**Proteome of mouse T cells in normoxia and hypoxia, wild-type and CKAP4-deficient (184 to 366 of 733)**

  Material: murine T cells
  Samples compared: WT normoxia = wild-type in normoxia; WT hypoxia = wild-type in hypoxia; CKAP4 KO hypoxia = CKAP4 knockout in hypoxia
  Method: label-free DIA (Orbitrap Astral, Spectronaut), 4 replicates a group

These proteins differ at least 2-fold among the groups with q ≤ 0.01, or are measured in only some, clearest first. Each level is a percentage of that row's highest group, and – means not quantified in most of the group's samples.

  Abcg2, Broad substrate specificity ATP-binding cassette transporter ABCG2	WT normoxia = 29, WT hypoxia = 74, CKAP4 KO hypoxia = 100
  Cdkal1, Threonylcarbamoyladenosine tRNA methylthiotransferase	WT normoxia = 45, WT hypoxia = 88, CKAP4 KO hypoxia = 100
  Zdhhc15, Palmitoyltransferase ZDHHC15	WT normoxia = 34, WT hypoxia = 85, CKAP4 KO hypoxia = 100
  Cers6, Ceramide synthase 6	WT normoxia = 40, WT hypoxia = 93, CKAP4 KO hypoxia = 100
  Kcnq5, Potassium voltage-gated channel subfamily KQT member 5	WT normoxia = 30, WT hypoxia = 84, CKAP4 KO hypoxia = 100
  Mpc1, Mitochondrial pyruvate carrier 1	WT normoxia = 17, WT hypoxia = 62, CKAP4 KO hypoxia = 100
  Cd8b, T-cell surface glycoprotein CD8 beta chain	WT normoxia = 34, WT hypoxia = 68, CKAP4 KO hypoxia = 100
  Adam9, Disintegrin and metalloproteinase domain-containing protein 9	WT normoxia = 33, WT hypoxia = 69, CKAP4 KO hypoxia = 100
  Cd82, CD82 antigen	WT normoxia = 38, WT hypoxia = 76, CKAP4 KO hypoxia = 100
  Rftn1, Raftlin	WT normoxia = 31, WT hypoxia = 73, CKAP4 KO hypoxia = 100
  Uqcc5, Ubiquinol-cytochrome c reductase complex assembly factor 5	WT normoxia = 19, WT hypoxia = 80, CKAP4 KO hypoxia = 100
  Dcun1d3, DCN1-like protein 3	WT normoxia = 29, WT hypoxia = 64, CKAP4 KO hypoxia = 100
  Fam162a, Protein FAM162A	WT normoxia = 19, WT hypoxia = 56, CKAP4 KO hypoxia = 100
  P4ha1, Prolyl 4-hydroxylase subunit alpha-1	WT normoxia = 47, WT hypoxia = 91, CKAP4 KO hypoxia = 100
  Cisd3, CDGSH iron-sulfur domain-containing protein 3, mitochondrial	WT normoxia = 21, WT hypoxia = 56, CKAP4 KO hypoxia = 100
  Tmem70, Transmembrane protein 70, mitochondrial	WT normoxia = 22, WT hypoxia = 82, CKAP4 KO hypoxia = 100
  Gnai3, Guanine nucleotide-binding protein G(i) subunit alpha-3	WT normoxia = 32, WT hypoxia = 75, CKAP4 KO hypoxia = 100
  Rras2, Ras-related protein R-Ras2	WT normoxia = 31, WT hypoxia = 68, CKAP4 KO hypoxia = 100
  Fam210a, Protein FAM210A	WT normoxia = 19, WT hypoxia = 58, CKAP4 KO hypoxia = 100
  Ociad1, OCIA domain-containing protein 1	WT normoxia = 23, WT hypoxia = 68, CKAP4 KO hypoxia = 100
  Opa3, Optic atrophy 3 protein homolog	WT normoxia = 19, WT hypoxia = 55, CKAP4 KO hypoxia = 100
  Slc23a2, Solute carrier family 23 member 2	WT normoxia = 27, WT hypoxia = 59, CKAP4 KO hypoxia = 100
  Lrp12, Low-density lipoprotein receptor-related protein 12	WT normoxia = 27, WT hypoxia = 60, CKAP4 KO hypoxia = 100
  Cd44, CD44 antigen	WT normoxia = 30, WT hypoxia = 74, CKAP4 KO hypoxia = 100
  Frs2, Fibroblast growth factor receptor substrate 2	WT normoxia = 33, WT hypoxia = 73, CKAP4 KO hypoxia = 100
  Eif5a2, Eukaryotic translation initiation factor 5A-2	WT normoxia = 100, WT hypoxia = 27, CKAP4 KO hypoxia = 50
  Smim8, Small integral membrane protein 8	WT normoxia = 17, WT hypoxia = 53, CKAP4 KO hypoxia = 100
  Spint2, Kunitz-type protease inhibitor 2	WT normoxia = 32, WT hypoxia = 64, CKAP4 KO hypoxia = 100
  Erlin1, Erlin-1	WT normoxia = 40, WT hypoxia = 69, CKAP4 KO hypoxia = 100
  Tmem175, Endosomal/lysosomal proton channel TMEM175	WT normoxia = 35, WT hypoxia = 74, CKAP4 KO hypoxia = 100
  Tnfrsf18, Tumor necrosis factor receptor superfamily member 18	WT normoxia = 32, WT hypoxia = 62, CKAP4 KO hypoxia = 100
  Glb1, Beta-galactosidase	WT normoxia = 49, WT hypoxia = 86, CKAP4 KO hypoxia = 100
  H2-Q8, H-2 class I histocompatibility antigen, Q8 alpha chain	WT normoxia = 45, WT hypoxia = 85, CKAP4 KO hypoxia = 100
  Fcer1g, High affinity immunoglobulin epsilon receptor subunit gamma	WT normoxia = 32, WT hypoxia = 62, CKAP4 KO hypoxia = 100
  Acp5, Tartrate-resistant acid phosphatase type 5	WT normoxia = 100, WT hypoxia = 44, CKAP4 KO hypoxia = 73
  Pisd, Phosphatidylserine decarboxylase proenzyme, mitochondrial	WT normoxia = 38, WT hypoxia = 90, CKAP4 KO hypoxia = 100
  Cnnm4, Metal transporter CNNM4	WT normoxia = 25, WT hypoxia = 63, CKAP4 KO hypoxia = 100
  Chsy1, Chondroitin sulfate synthase 1	WT normoxia = 35, WT hypoxia = 68, CKAP4 KO hypoxia = 100
  Lrrc8d, Volume-regulated anion channel subunit LRRC8D	WT normoxia = 33, WT hypoxia = 73, CKAP4 KO hypoxia = 100
  Gna11, Guanine nucleotide-binding protein subunit alpha-11	WT normoxia = 34, WT hypoxia = 70, CKAP4 KO hypoxia = 100
  Kiaa1671, Uncharacterized protein KIAA1671	WT normoxia = 34, WT hypoxia = 78, CKAP4 KO hypoxia = 100
  Nrp1, Neuropilin-1	WT normoxia = 35, WT hypoxia = 94, CKAP4 KO hypoxia = 100
  Antkmt, Adenine nucleotide translocase lysine N-methyltransferase	WT normoxia = 20, WT hypoxia = 61, CKAP4 KO hypoxia = 100
  Spag1, Sperm-associated antigen 1	WT normoxia = 39, WT hypoxia = 94, CKAP4 KO hypoxia = 100
  Cnrip1, CB1 cannabinoid receptor-interacting protein 1	WT normoxia = 100, WT hypoxia = 31, CKAP4 KO hypoxia = 27
  Higd1a, HIG1 domain family member 1A, mitochondrial	WT normoxia = 20, WT hypoxia = 49, CKAP4 KO hypoxia = 100
  Slc38a10, Solute carrier family 38 member 10	WT normoxia = 46, WT hypoxia = 73, CKAP4 KO hypoxia = 100
  Slc4a2, Anion exchange protein 2	WT normoxia = 25, WT hypoxia = 59, CKAP4 KO hypoxia = 100
  Hdac5, Histone deacetylase 5	WT normoxia = 100, WT hypoxia = 52, CKAP4 KO hypoxia = 43
  Idh1, Isocitrate dehydrogenase [NADP] cytoplasmic	WT normoxia = 100, WT hypoxia = 51, CKAP4 KO hypoxia = 50
  Nt5e, 5'-nucleotidase	WT normoxia = 31, WT hypoxia = 67, CKAP4 KO hypoxia = 100
  Coq4, Ubiquinone biosynthesis protein COQ4 homolog, mitochondrial	WT normoxia = 22, WT hypoxia = 62, CKAP4 KO hypoxia = 100
  Lax1, Lymphocyte transmembrane adapter 1	WT normoxia = 27, WT hypoxia = 57, CKAP4 KO hypoxia = 100
  Fkbp11, Peptidyl-prolyl cis-trans isomerase FKBP11	WT normoxia = 45, WT hypoxia = 64, CKAP4 KO hypoxia = 100
  Dpy19l1, Protein C-mannosyl-transferase DPY19L1	WT normoxia = 48, WT hypoxia = 99, CKAP4 KO hypoxia = 100
  Nadsyn1, Glutamine-dependent NAD(+) synthetase	WT normoxia = 100, WT hypoxia = 48, CKAP4 KO hypoxia = 43
  Sema4f, Semaphorin-4F	WT normoxia = 25, WT hypoxia = 47, CKAP4 KO hypoxia = 100
  Asph, Aspartyl/asparaginyl beta-hydroxylase	WT normoxia = 47, WT hypoxia = 100, CKAP4 KO hypoxia = 97
  Slc7a5, Large neutral amino acids transporter small subunit 1	WT normoxia = 32, WT hypoxia = 81, CKAP4 KO hypoxia = 100
  Ggta1, N-acetyllactosaminide alpha-1,3-galactosyltransferase	WT normoxia = 35, WT hypoxia = 67, CKAP4 KO hypoxia = 100
  Ctla2b, Protein CTLA-2-beta	WT normoxia = 100, WT hypoxia = 32, CKAP4 KO hypoxia = 65
  Spry2, Protein sprouty homolog 2	WT normoxia = 28, WT hypoxia = 60, CKAP4 KO hypoxia = 100
  Tgfbr2, TGF-beta receptor type-2	WT normoxia = 31, WT hypoxia = 48, CKAP4 KO hypoxia = 100
  Il2ra, Interleukin-2 receptor subunit alpha	WT normoxia = 38, WT hypoxia = 62, CKAP4 KO hypoxia = 100
  Tm7sf3, Transmembrane 7 superfamily member 3	WT normoxia = 42, WT hypoxia = 73, CKAP4 KO hypoxia = 100
  Abcb6, ATP-binding cassette sub-family B member 6	WT normoxia = 36, WT hypoxia = 84, CKAP4 KO hypoxia = 100
  Slc3a2, Amino acid transporter heavy chain SLC3A2	WT normoxia = 29, WT hypoxia = 64, CKAP4 KO hypoxia = 100
  Gramd4, GRAM domain-containing protein 4	WT normoxia = 46, WT hypoxia = 77, CKAP4 KO hypoxia = 100
  Panx1, Pannexin-1	WT normoxia = 32, WT hypoxia = 68, CKAP4 KO hypoxia = 100
  Tor1aip2, Torsin-1A-interacting protein 2	WT normoxia = 47, WT hypoxia = 82, CKAP4 KO hypoxia = 100
  Nucb2, Nucleobindin-2	WT normoxia = 40, WT hypoxia = 60, CKAP4 KO hypoxia = 100
  Slc35a1, CMP-sialic acid transporter	WT normoxia = 35, WT hypoxia = 90, CKAP4 KO hypoxia = 100
  Plscr1, Phospholipid scramblase 1	WT normoxia = 33, WT hypoxia = 72, CKAP4 KO hypoxia = 100
  Pkp4, Plakophilin-4	WT normoxia = 39, WT hypoxia = 99, CKAP4 KO hypoxia = 100
  Xpr1, Solute carrier family 53 member 1	WT normoxia = 30, WT hypoxia = 76, CKAP4 KO hypoxia = 100
  Ablim2, Actin-binding LIM protein 2	WT normoxia = 36, WT hypoxia = 100, CKAP4 KO hypoxia = 93
  Fgr, Tyrosine-protein kinase Fgr	WT normoxia = 33, WT hypoxia = 77, CKAP4 KO hypoxia = 100
  Mrs2, Magnesium transporter MRS2 homolog, mitochondrial	WT normoxia = 21, WT hypoxia = 56, CKAP4 KO hypoxia = 100
  Bsg, Basigin	WT normoxia = 32, WT hypoxia = 69, CKAP4 KO hypoxia = 100
  Dnajc16, DnaJ homolog subfamily C member 16	WT normoxia = 45, WT hypoxia = 83, CKAP4 KO hypoxia = 100
  Rala, Ras-related protein Ral-A	WT normoxia = 35, WT hypoxia = 69, CKAP4 KO hypoxia = 100
  Cript, Cysteine-rich PDZ-binding protein	WT normoxia = 100, WT hypoxia = 42, CKAP4 KO hypoxia = 50
  Tnfsf10, Tumor necrosis factor ligand superfamily member 10	WT normoxia = 42, WT hypoxia = 88, CKAP4 KO hypoxia = 100
  Romo1, Reactive oxygen species modulator 1	WT normoxia = 19, WT hypoxia = 53, CKAP4 KO hypoxia = 100
  Lonp1, Lon protease homolog, mitochondrial	WT normoxia = 24, WT hypoxia = 58, CKAP4 KO hypoxia = 100
  Furin, Furin	WT normoxia = –, WT hypoxia = 38, CKAP4 KO hypoxia = 100
  Cd37, Leukocyte antigen CD37	WT normoxia = 34, WT hypoxia = 63, CKAP4 KO hypoxia = 100
  Dck, Deoxycytidine kinase	WT normoxia = 100, WT hypoxia = 55, CKAP4 KO hypoxia = 47
  Itm2b, Integral membrane protein 2B	WT normoxia = 42, WT hypoxia = 69, CKAP4 KO hypoxia = 100
  Cr1l, Complement component receptor 1-like protein	WT normoxia = 33, WT hypoxia = 63, CKAP4 KO hypoxia = 100
  Coq6, Ubiquinone biosynthesis monooxygenase COQ6, mitochondrial	WT normoxia = 27, WT hypoxia = 67, CKAP4 KO hypoxia = 100
  Clcn3, H(+)/Cl(-) exchange transporter 3	WT normoxia = 38, WT hypoxia = 81, CKAP4 KO hypoxia = 100
  Ech1, Delta(3,5)-Delta(2,4)-dienoyl-CoA isomerase, mitochondrial	WT normoxia = 33, WT hypoxia = 80, CKAP4 KO hypoxia = 100
  Zdhhc5, Palmitoyltransferase ZDHHC5	WT normoxia = 34, WT hypoxia = 71, CKAP4 KO hypoxia = 100
  Atp6v0a1, V-type proton ATPase 116 kDa subunit a 1	WT normoxia = 23, WT hypoxia = 52, CKAP4 KO hypoxia = 100
  Mmadhc, Cobalamin trafficking protein CblD	WT normoxia = 29, WT hypoxia = 72, CKAP4 KO hypoxia = 100
  Rhob, Rho-related GTP-binding protein RhoB	WT normoxia = 27, WT hypoxia = 58, CKAP4 KO hypoxia = 100
  Snap23, Synaptosomal-associated protein 23	WT normoxia = 37, WT hypoxia = 69, CKAP4 KO hypoxia = 100
  Bnip3, BCL2/adenovirus E1B 19 kDa protein-interacting protein 3	WT normoxia = 35, WT hypoxia = 70, CKAP4 KO hypoxia = 100
  Stx7, Syntaxin-7	WT normoxia = 39, WT hypoxia = 70, CKAP4 KO hypoxia = 100
  Tfb2m, Dimethyladenosine transferase 2, mitochondrial	WT normoxia = 23, WT hypoxia = 67, CKAP4 KO hypoxia = 100
  Piezo1, Piezo-type mechanosensitive ion channel component 1	WT normoxia = 26, WT hypoxia = 63, CKAP4 KO hypoxia = 100
  Cd28, T-cell-specific surface glycoprotein CD28	WT normoxia = 38, WT hypoxia = 69, CKAP4 KO hypoxia = 100
  Acsl6, Long-chain-fatty-acid--CoA ligase 6	WT normoxia = 27, WT hypoxia = 91, CKAP4 KO hypoxia = 100
  Ckap4, Cytoskeleton-associated protein 4	WT normoxia = 32, WT hypoxia = 100, CKAP4 KO hypoxia = 34
  Pi4k2b, Phosphatidylinositol 4-kinase type 2-beta	WT normoxia = 37, WT hypoxia = 72, CKAP4 KO hypoxia = 100
  Neil2, Endonuclease 8-like 2	WT normoxia = 39, WT hypoxia = 100, CKAP4 KO hypoxia = 94
  St8sia1, Alpha-N-acetylneuraminide alpha-2,8-sialyltransferase	WT normoxia = 42, WT hypoxia = 84, CKAP4 KO hypoxia = 100
  Gsn, Gelsolin	WT normoxia = 44, WT hypoxia = 81, CKAP4 KO hypoxia = 100
  Scarb2, Lysosome membrane protein 2	WT normoxia = 43, WT hypoxia = 79, CKAP4 KO hypoxia = 100
  Ndufs5, NADH dehydrogenase [ubiquinone] iron-sulfur protein 5	WT normoxia = 100, WT hypoxia = 46, CKAP4 KO hypoxia = 50
  Ltb4r, Leukotriene B4 receptor 1	WT normoxia = 31, WT hypoxia = 58, CKAP4 KO hypoxia = 100
  Bpnt2, Golgi-resident adenosine 3',5'-bisphosphate 3'-phosphatase	WT normoxia = 40, WT hypoxia = 74, CKAP4 KO hypoxia = 100
  Slc37a2, Glucose-6-phosphate exchanger SLC37A2	WT normoxia = 26, WT hypoxia = 56, CKAP4 KO hypoxia = 100
  Susd3, Sushi domain-containing protein 3	WT normoxia = 37, WT hypoxia = 72, CKAP4 KO hypoxia = 100
  Entpd6, Ectonucleoside triphosphate diphosphohydrolase 6	WT normoxia = 42, WT hypoxia = 82, CKAP4 KO hypoxia = 100
  Crlf2, Cytokine receptor-like factor 2	WT normoxia = 31, WT hypoxia = 100, CKAP4 KO hypoxia = 81
  Pip4p2, Type 2 phosphatidylinositol 4,5-bisphosphate 4-phosphatase	WT normoxia = 40, WT hypoxia = 80, CKAP4 KO hypoxia = 100
  Ptprj, Receptor-type tyrosine-protein phosphatase eta	WT normoxia = 43, WT hypoxia = 78, CKAP4 KO hypoxia = 100
  Reep1, Receptor expression-enhancing protein 1	WT normoxia = 47, WT hypoxia = 100, CKAP4 KO hypoxia = 98
  Sema4d, Semaphorin-4D	WT normoxia = 33, WT hypoxia = 62, CKAP4 KO hypoxia = 100
  Ly6g5b, Lymphocyte antigen 6 complex locus protein G5b	WT normoxia = 40, WT hypoxia = 76, CKAP4 KO hypoxia = 100
  Fam3c, Protein FAM3C	WT normoxia = 38, WT hypoxia = 77, CKAP4 KO hypoxia = 100
  Cd151, CD151 antigen	WT normoxia = 34, WT hypoxia = 80, CKAP4 KO hypoxia = 100
  Vdac1, Non-selective voltage-gated ion channel VDAC1	WT normoxia = 31, WT hypoxia = 73, CKAP4 KO hypoxia = 100
  Enah, Protein enabled homolog	WT normoxia = 100, WT hypoxia = 48, CKAP4 KO hypoxia = 49
  Hmces, Abasic site processing protein HMCES	WT normoxia = 100, WT hypoxia = 45, CKAP4 KO hypoxia = 40
  Cdh17, Cadherin-17	WT normoxia = –, WT hypoxia = 30, CKAP4 KO hypoxia = 100
  Tmem186, Transmembrane protein 186	WT normoxia = 24, WT hypoxia = 65, CKAP4 KO hypoxia = 100
  Entpd4, Ectonucleoside triphosphate diphosphohydrolase 4	WT normoxia = 39, WT hypoxia = 69, CKAP4 KO hypoxia = 100
  Crim1, Cysteine-rich motor neuron 1 protein	WT normoxia = 36, WT hypoxia = 76, CKAP4 KO hypoxia = 100
  Mgmt, Methylated-DNA--protein-cysteine methyltransferase	WT normoxia = 40, WT hypoxia = 100, CKAP4 KO hypoxia = 51
  Pdp1, [Pyruvate dehydrogenase [acetyl-transferring]]-phosphatase 1, mitochondrial	WT normoxia = 28, WT hypoxia = 65, CKAP4 KO hypoxia = 100
  Coq3, Ubiquinone biosynthesis O-methyltransferase, mitochondrial	WT normoxia = 31, WT hypoxia = 72, CKAP4 KO hypoxia = 100
  Spry4, Protein sprouty homolog 4	WT normoxia = 25, WT hypoxia = 50, CKAP4 KO hypoxia = 100
  Chpf, Chondroitin sulfate synthase 2	WT normoxia = 35, WT hypoxia = 64, CKAP4 KO hypoxia = 100
  Gramd1a, Protein Aster-A	WT normoxia = 49, WT hypoxia = 81, CKAP4 KO hypoxia = 100
  Mbnl2, Muscleblind-like protein 2	WT normoxia = 48, WT hypoxia = 77, CKAP4 KO hypoxia = 100
  Afg3l1, Mitochondrial inner membrane m-AAA protease component AFG3L1	WT normoxia = 21, WT hypoxia = 53, CKAP4 KO hypoxia = 100
  Csnk1g3, Casein kinase I isoform gamma-3	WT normoxia = 38, WT hypoxia = 74, CKAP4 KO hypoxia = 100
  Icam2, Intercellular adhesion molecule 2	WT normoxia = 33, WT hypoxia = 70, CKAP4 KO hypoxia = 100
  Cox14, Cytochrome c oxidase assembly protein COX14	WT normoxia = 22, WT hypoxia = 67, CKAP4 KO hypoxia = 100
  Cradd, Death domain-containing protein CRADD	WT normoxia = 100, WT hypoxia = 54, CKAP4 KO hypoxia = 45
  Chst11, Carbohydrate sulfotransferase 11	WT normoxia = 29, WT hypoxia = 57, CKAP4 KO hypoxia = 100
  Lmo4, LIM domain transcription factor LMO4	WT normoxia = 100, WT hypoxia = 53, CKAP4 KO hypoxia = 41
  Lman2, Vesicular integral-membrane protein VIP36	WT normoxia = 48, WT hypoxia = 83, CKAP4 KO hypoxia = 100
  Pros1, Vitamin K-dependent protein S	WT normoxia = 46, WT hypoxia = 63, CKAP4 KO hypoxia = 100
  Neu3, Sialidase-3	WT normoxia = 38, WT hypoxia = 74, CKAP4 KO hypoxia = 100
  Gnaq, Guanine nucleotide-binding protein G(q) subunit alpha	WT normoxia = 33, WT hypoxia = 71, CKAP4 KO hypoxia = 100
  Smdt1, Essential MCU regulator, mitochondrial	WT normoxia = 25, WT hypoxia = 76, CKAP4 KO hypoxia = 100
  Gosr1, Golgi SNAP receptor complex member 1	WT normoxia = 45, WT hypoxia = 82, CKAP4 KO hypoxia = 100
  Tnfrsf4, Tumor necrosis factor receptor superfamily member 4	WT normoxia = 34, WT hypoxia = 59, CKAP4 KO hypoxia = 100
  ENSEMBL	WT normoxia = 39, WT hypoxia = 86, CKAP4 KO hypoxia = 100
  Spn, Leukosialin	WT normoxia = 37, WT hypoxia = 78, CKAP4 KO hypoxia = 100
  Tspan6, Tetraspanin-6	WT normoxia = 31, WT hypoxia = 72, CKAP4 KO hypoxia = 100
  Tdp1, Tyrosyl-DNA phosphodiesterase 1	WT normoxia = 100, WT hypoxia = 57, CKAP4 KO hypoxia = 50
  Plscr3, Phospholipid scramblase 3	WT normoxia = 36, WT hypoxia = 70, CKAP4 KO hypoxia = 100
  Rap2a, Ras-related protein Rap-2a	WT normoxia = 36, WT hypoxia = 68, CKAP4 KO hypoxia = 100
  Thy1, Thy-1 membrane glycoprotein	WT normoxia = 40, WT hypoxia = 69, CKAP4 KO hypoxia = 100
  Rab27b, Ras-related protein Rab-27B	WT normoxia = 46, WT hypoxia = 71, CKAP4 KO hypoxia = 100
  Iap, IgE-binding protein	WT normoxia = 47, WT hypoxia = 68, CKAP4 KO hypoxia = 100
  Pacc1, Proton-activated chloride channel	WT normoxia = 42, WT hypoxia = 99, CKAP4 KO hypoxia = 100
  Pc, Pyruvate carboxylase, mitochondrial	WT normoxia = 25, WT hypoxia = 53, CKAP4 KO hypoxia = 100
  Atp2b1, Plasma membrane calcium-transporting ATPase 1	WT normoxia = 31, WT hypoxia = 65, CKAP4 KO hypoxia = 100
  Gpd2, Glycerol-3-phosphate dehydrogenase, mitochondrial	WT normoxia = 35, WT hypoxia = 74, CKAP4 KO hypoxia = 100
  Ncstn, Nicastrin	WT normoxia = 41, WT hypoxia = 76, CKAP4 KO hypoxia = 100
  Vamp3, Vesicle-associated membrane protein 3	WT normoxia = 39, WT hypoxia = 72, CKAP4 KO hypoxia = 100
  Fam20b, Glycosaminoglycan xylosylkinase	WT normoxia = 39, WT hypoxia = 76, CKAP4 KO hypoxia = 100
  Cox15, Heme A synthase COX15	WT normoxia = 23, WT hypoxia = 62, CKAP4 KO hypoxia = 100
  Pdss1, All trans-polyprenyl-diphosphate synthase PDSS1	WT normoxia = 27, WT hypoxia = 62, CKAP4 KO hypoxia = 100
  Atp6v0a2, V-type proton ATPase 116 kDa subunit a 2	WT normoxia = 41, WT hypoxia = 74, CKAP4 KO hypoxia = 100
  Zdhhc20, Palmitoyltransferase ZDHHC20	WT normoxia = 37, WT hypoxia = 71, CKAP4 KO hypoxia = 100
  Nr4a3, Nuclear receptor subfamily 4 group A member 3	WT normoxia = 31, WT hypoxia = 100, CKAP4 KO hypoxia = 87
  Sema6b, Semaphorin-6B	WT normoxia = 34, WT hypoxia = 59, CKAP4 KO hypoxia = 100
  Rab27a, Ras-related protein Rab-27A	WT normoxia = 48, WT hypoxia = 81, CKAP4 KO hypoxia = 100
  Dnajc5, DnaJ homolog subfamily C member 5	WT normoxia = 32, WT hypoxia = 68, CKAP4 KO hypoxia = 100
  Galnt2, Polypeptide N-acetylgalactosaminyltransferase 2	WT normoxia = 42, WT hypoxia = 78, CKAP4 KO hypoxia = 100
  Ikbip, Inhibitor of nuclear factor kappa-B kinase-interacting protein	WT normoxia = 42, WT hypoxia = 90, CKAP4 KO hypoxia = 100
  Slco3a1, Solute carrier organic anion transporter family member 3A1	WT normoxia = 30, WT hypoxia = 98, CKAP4 KO hypoxia = 100
  Icos, Inducible T-cell costimulator	WT normoxia = 36, WT hypoxia = 58, CKAP4 KO hypoxia = 100
  Polrmt, DNA-directed RNA polymerase, mitochondrial	WT normoxia = 24, WT hypoxia = 60, CKAP4 KO hypoxia = 100
  Lgals3, Galectin-3	WT normoxia = 44, WT hypoxia = 65, CKAP4 KO hypoxia = 100
  Pag1, Phosphoprotein associated with glycosphingolipid-enriched microdomains 1	WT normoxia = 44, WT hypoxia = 76, CKAP4 KO hypoxia = 100